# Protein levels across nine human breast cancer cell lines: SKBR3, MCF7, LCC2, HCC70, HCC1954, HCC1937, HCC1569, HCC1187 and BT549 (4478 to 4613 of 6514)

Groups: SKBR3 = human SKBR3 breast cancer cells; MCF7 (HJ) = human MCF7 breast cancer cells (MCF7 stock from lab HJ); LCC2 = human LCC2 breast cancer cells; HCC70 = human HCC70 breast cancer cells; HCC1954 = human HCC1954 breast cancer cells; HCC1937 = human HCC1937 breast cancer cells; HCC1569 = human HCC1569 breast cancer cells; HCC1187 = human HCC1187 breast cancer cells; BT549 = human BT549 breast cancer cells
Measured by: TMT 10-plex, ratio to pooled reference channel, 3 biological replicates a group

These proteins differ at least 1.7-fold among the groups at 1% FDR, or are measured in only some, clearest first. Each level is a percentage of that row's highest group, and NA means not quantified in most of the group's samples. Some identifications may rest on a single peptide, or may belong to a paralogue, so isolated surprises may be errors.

| Gene name | SKBR3 | MCF7 (HJ) | LCC2 | HCC70 | HCC1954 | HCC1937 | HCC1569 | HCC1187 | BT549 |
| --- | --- | --- | --- | --- | --- | --- | --- | --- | --- |
| UPF3B | 51 | 84 | 80 | 84 | 90 | 65 | 61 | 82 | 100 |
| MCM8 | 78 | 64 | 71 | 47 | 67 | 96 | 100 | 74 | 47 |
| CTSV | 69 | 51 | 40 | 63 | 66 | 82 | 100 | 34 | 64 |
| CLSPN | 53 | 57 | 69 | 84 | 93 | 91 | 68 | 100 | 90 |
| IL27RA | 31 | 42 | 57 | 66 | 58 | 88 | 54 | 100 | 46 |
| CDC25C | 46 | 90 | 70 | 63 | 66 | 72 | 70 | 63 | 100 |
| RIPK1 | 56 | 94 | 93 | 82 | 71 | 58 | 59 | 86 | 100 |
| TUSC3 | 78 | 67 | 100 | 35 | 43 | 39 | 70 | 34 | 57 |
| DRAM2 | 48 | 38 | 37 | 84 | 53 | 100 | 44 | 45 | 71 |
| HIBCH | 100 | 76 | 84 | 82 | 72 | 80 | 86 | 58 | 53 |
| TMEM39B | 66 | 52 | 42 | 67 | 58 | 69 | 57 | 75 | 100 |
| MAP3K3 | 52 | 100 | 54 | 53 | 53 | 45 | 42 | 41 | 39 |
| PLEKHG1 | 53 | 36 | 35 | 71 | 100 | 43 | 45 | 44 | 36 |
| TIMM9 | 100 | 66 | 86 | 61 | 60 | 70 | 47 | 51 | 75 |
| CACFD1 | 100 | 61 | 46 | 44 | 44 | 30 | 33 | 62 | 41 |
| CCDC137 | 100 | 75 | 77 | 68 | 78 | 73 | 66 | 50 | 60 |
| SIRT5 | 49 | 64 | 62 | 66 | 46 | 100 | 57 | 53 | 54 |
| SRF | 49 | 62 | 57 | 42 | 70 | 56 | 100 | 56 | 52 |
| CREBBP | 73 | 100 | 97 | 76 | 65 | 56 | 84 | 70 | 55 |
| GMPPA | 100 | 64 | 63 | 79 | 58 | 64 | 65 | 52 | 65 |
| HCCS | 100 | 70 | 72 | 52 | 80 | 69 | 68 | 52 | 88 |
| YTHDF1 | 100 | 92 | 61 | 60 | 75 | 84 | 69 | 59 | 52 |
| EPHA1 | 72 | 71 | 53 | 100 | 89 | 98 | 55 | 69 | 36 |
| CENPU | 60 | 82 | 100 | 84 | 77 | 95 | 88 | 49 | 77 |
| TIMM17B | 74 | 81 | 100 | 51 | 64 | 60 | 58 | 45 | 63 |
| ANKRD12 | 54 | 55 | 64 | 61 | 58 | 50 | 60 | 100 | 58 |
| EPB41L4B | 100 | 77 | 58 | 65 | 68 | 50 | 51 | 54 | 40 |
| HSPA4 | 57 | 66 | 75 | 55 | 69 | 100 | 85 | 70 | 93 |
| GTF3C6 | 44 | 100 | 90 | 80 | 89 | 83 | 89 | 71 | 77 |
| SRM | 100 | 63 | 70 | 65 | 76 | 55 | 83 | 95 | 98 |
| PTPN12 | 89 | 60 | 55 | 82 | 89 | 62 | 82 | 100 | 79 |
| SYNGR2 | 100 | 66 | 94 | 61 | 67 | 68 | 44 | 50 | 61 |
| FTSJ3 | 78 | 100 | 80 | 53 | 74 | 64 | 64 | 62 | 64 |
| PPP6R2 | 100 | 69 | 63 | 90 | 51 | 60 | 77 | 73 | 65 |
| TFB1M | 100 | 54 | 60 | 50 | 70 | 74 | 66 | 51 | 64 |
| GLO1 | 74 | 83 | 85 | 60 | 68 | 54 | 100 | 64 | 59 |
| SETDB1 | 60 | 82 | 92 | 61 | 63 | 53 | 61 | 100 | 55 |
| FRRS1 | 81 | 36 | 58 | 100 | 60 | 57 | 63 | 39 | 58 |
| MYC | 90 | 49 | 81 | 63 | 80 | 74 | 100 | 66 | 93 |
| TOR4A | 25 | 24 | 23 | 100 | 30 | 34 | 35 | 33 | 30 |
| VPS13C | 85 | 59 | 60 | 100 | 62 | 62 | 57 | 55 | 55 |
| ASAP2 | 64 | 100 | 62 | 71 | 64 | 69 | 60 | 58 | 52 |
| EIF5B | 69 | 57 | 62 | 54 | 76 | 68 | 100 | 55 | 57 |
| TMEM9 | 28 | 37 | 37 | 42 | 36 | 41 | 49 | 45 | 100 |
| IREB2 | 72 | 81 | 97 | 68 | 100 | 52 | 77 | 59 | 71 |
| TRPC4AP | 76 | 60 | 100 | 43 | 48 | 57 | 82 | 53 | 43 |
| REEP3 | 62 | 58 | 56 | 100 | 81 | 55 | 47 | 52 | 62 |
| ATAT1 | 36 | 53 | 57 | 41 | 51 | 49 | 39 | 100 | 82 |
| RNH1 | 100 | 84 | 70 | 56 | 67 | 61 | 65 | 54 | 70 |
| NDUFA2 | 100 | 71 | 75 | 52 | 57 | 51 | 60 | 56 | 57 |
| PSAP | 72 | 73 | 56 | 77 | 56 | 58 | 100 | 83 | 52 |
| DNAJC1 | 62 | 100 | 67 | 78 | 69 | 76 | 55 | 65 | 97 |
| TSPAN3 | 43 | 31 | 35 | 50 | 48 | 51 | 59 | 40 | 100 |
| CIP2A | 55 | 67 | 76 | 94 | 76 | 97 | 70 | 70 | 100 |
| ATAD1 | 86 | 85 | 98 | 94 | 93 | 54 | 90 | 72 | 100 |
| ALKBH2 | 62 | 53 | 100 | 48 | 50 | 49 | 84 | 40 | 58 |
| HECTD4 | 100 | 95 | 76 | 59 | 57 | 62 | 57 | 92 | 61 |
| MAPRE3 | 53 | 95 | 61 | 78 | 64 | 68 | 100 | 45 | 56 |
| PARP16 | 65 | 95 | 76 | 49 | 48 | 47 | 100 | 62 | 44 |
| SLC25A44 | 100 | 52 | 66 | 52 | 74 | 64 | 70 | 60 | 77 |
| CHCHD7 | 63 | 55 | 47 | 44 | 47 | 61 | 55 | 51 | 100 |
| TRAF1 | 25 | 21 | 21 | 29 | 34 | 86 | 34 | 25 | 100 |
| PGGT1B | 69 | 63 | 60 | 48 | 100 | 77 | 98 | 77 | 88 |
| ATP6V1E1 | 100 | 61 | 59 | 51 | 57 | 60 | 52 | 57 | 76 |
| ARB2A | 72 | 100 | 80 | 48 | 49 | 39 | 51 | 41 | 51 |
| NACC2 | 83 | 60 | 52 | 41 | 44 | 42 | 100 | 51 | 66 |
| TMUB2 | 45 | 51 | 45 | 75 | 62 | 60 | 100 | 56 | 85 |
| AP4S1 | 78 | 100 | 99 | 64 | 82 | 60 | 50 | 56 | 53 |
| MRPL41 | 100 | 59 | 67 | 47 | 63 | 45 | 60 | 53 | 60 |
| ARFGAP3 | 75 | 54 | 55 | 98 | 85 | 62 | 100 | 60 | 83 |
| CHST12 | 60 | 56 | 45 | 56 | 79 | 60 | 82 | 89 | 100 |
| TMEM201 | 52 | 50 | 46 | 66 | 67 | 64 | 69 | 75 | 100 |
| GARS1 | 100 | 62 | 56 | 95 | 74 | 77 | 65 | 97 | 91 |
| TRMT10B | 41 | 49 | 57 | 84 | 46 | 76 | 45 | 41 | 100 |
| JAGN1 | 43 | 58 | 83 | 69 | 78 | 83 | 68 | 81 | 100 |
| MAST2 | 54 | 65 | 67 | 50 | 51 | 52 | 71 | 100 | 94 |
| ITSN2 | 97 | 97 | 91 | 74 | 100 | 83 | 82 | 54 | 59 |
| CLTB | 98 | 98 | 86 | 79 | 92 | 100 | 65 | 58 | 57 |
| CUEDC1 | 38 | 100 | 40 | 49 | 50 | 47 | 38 | 42 | 42 |
| CHN1 | 49 | 66 | 100 | 54 | 45 | 44 | 35 | 84 | 69 |
| PTDSS2 | 100 | 60 | 49 | 45 | 60 | 59 | 56 | 64 | 87 |
| ABL2 | 68 | 54 | 72 | 55 | 76 | 65 | 78 | 83 | 100 |
| PGP | 100 | 77 | 96 | 72 | 65 | 58 | 58 | 56 | 61 |
| PRKAB1 | 46 | 100 | 74 | 68 | 73 | 57 | 57 | 53 | 61 |
| API5 | 75 | 67 | 53 | 60 | 62 | 62 | 71 | 100 | 58 |
| ESF1 | 83 | 67 | 69 | 53 | 64 | 64 | 100 | 61 | 68 |
| RFFL | 44 | 50 | 52 | 68 | 88 | 100 | 54 | 60 | 83 |
| RNF187 | 69 | 48 | 53 | 95 | 83 | 100 | 72 | 68 | 80 |
| POTEI | 64 | 81 | 54 | 75 | 100 | 76 | 56 | 75 | 81 |
| ST8SIA6 | 36 | 79 | 95 | 33 | 37 | 30 | 100 | 34 | 36 |
| GHITM | 54 | 68 | 67 | 69 | 73 | 57 | 100 | 51 | 80 |
| PITPNM1 | 100 | 50 | 55 | 76 | 50 | 83 | 73 | 47 | 78 |
| CHMP2B | 64 | 100 | 87 | 56 | 93 | 71 | 76 | 58 | 85 |
| ZNF627 | 49 | 100 | 60 | 75 | 48 | 49 | 61 | 75 | 53 |
| USP14 | 58 | 62 | 83 | 61 | 84 | 91 | 56 | 100 | 75 |
| SDHA | 90 | 69 | 56 | 100 | 82 | 81 | 60 | 58 | 62 |
| SH3YL1 | 88 | 72 | 100 | 95 | 53 | 41 | 52 | 38 | 47 |
| ZNF281 | 61 | 68 | 70 | 55 | 97 | 63 | 77 | 57 | 100 |
| ZNF326 | 100 | 54 | 66 | 85 | 90 | 87 | 88 | 78 | 83 |
| PEX14 | 70 | 69 | 54 | 100 | 72 | 69 | 68 | 81 | 94 |
| CDC42SE2 | 49 | 99 | 71 | 54 | 94 | 100 | 53 | 55 | 88 |
| OXSM | 100 | 68 | 90 | 51 | 62 | 54 | 66 | 57 | 64 |
| WWP2 | 53 | 100 | 91 | 85 | 91 | 66 | 48 | 56 | 76 |
| SPTAN1 | 70 | 67 | 58 | 100 | 68 | 88 | 67 | 65 | 54 |
| LZIC | 54 | 81 | 68 | 100 | 66 | 66 | 59 | 75 | 77 |
| TKTL2 | 100 | 56 | 54 | 71 | 65 | 74 | 78 | 63 | 58 |
| ZNF302 | 31 | 93 | 95 | 59 | 71 | 71 | 50 | 100 | 76 |
| WDR41 | 76 | 66 | 65 | 78 | 61 | 49 | 70 | 100 | 67 |
| UBXN2B | 57 | 62 | 60 | 52 | 74 | 67 | 42 | 57 | 100 |
| ST6GALNAC2 | 30 | 100 | 28 | 57 | 28 | 32 | 26 | 46 | 34 |
| PCNA | 61 | 66 | 55 | 62 | 75 | 89 | 72 | 100 | 57 |
| TAOK1 | 100 | 61 | 64 | 53 | 64 | 64 | 57 | 58 | 59 |
| DNAJC21 | 79 | 66 | 52 | 100 | 86 | 75 | 72 | 60 | 67 |
| ADPRS | 60 | 59 | 55 | 79 | 64 | 61 | 73 | 100 | 87 |
| PRIM2 | 55 | 90 | 100 | 63 | 88 | 71 | 74 | 61 | 81 |
| DARS2 | 81 | 98 | 91 | 83 | 63 | 100 | 92 | 57 | 58 |
| EMC1 | 53 | 78 | 68 | 69 | 81 | 79 | 61 | 68 | 100 |
| IFT81 | 96 | 96 | 100 | 92 | 72 | 81 | 95 | 52 | 100 |
| RUFY1 | 82 | 100 | 90 | 73 | 60 | 99 | 56 | 67 | 77 |
| GMNN | 49 | 61 | 90 | 100 | 73 | 83 | 52 | 79 | 64 |
| LCMT1 | 85 | 94 | 100 | 75 | 71 | 72 | 63 | 77 | 54 |
| PPCDC | 76 | 100 | 84 | 77 | 60 | 54 | 71 | 48 | 47 |
| RETSAT | 100 | 51 | 65 | 65 | 93 | 78 | 55 | 64 | 78 |
| UNC119B | 70 | 100 | 74 | 53 | 57 | 71 | 64 | 48 | 42 |
| MTPAP | 52 | 74 | 63 | 100 | 79 | 92 | 67 | 82 | 86 |
| JPT2 | 89 | 100 | 95 | 87 | 71 | 69 | 56 | 68 | 61 |
| NUP188 | 87 | 71 | 81 | 79 | 91 | 77 | 88 | 53 | 100 |
| PACS2 | 46 | 100 | 72 | 85 | 49 | 45 | 41 | 100 | 44 |
| TRIM4 | 96 | 61 | 67 | 100 | 70 | 50 | 69 | 82 | 86 |
| NAT1 | 77 | 86 | 100 | 44 | 57 | 63 | 43 | 81 | 47 |
| NUP155 | 75 | 54 | 62 | 100 | 86 | 79 | 79 | 77 | 92 |
| NELFA | 64 | 100 | 97 | 81 | 88 | 56 | 72 | 97 | 69 |
| DYM | 58 | 62 | 80 | 59 | 56 | 49 | 52 | 100 | 69 |
| FRMD6 | 45 | 62 | 82 | 80 | 74 | 71 | 53 | 93 | 100 |
| PDE12 | 100 | 67 | 73 | 53 | 85 | 79 | 64 | 68 | 78 |
| SLC4A1AP | 83 | 100 | 98 | 72 | 91 | 88 | 65 | 61 | 56 |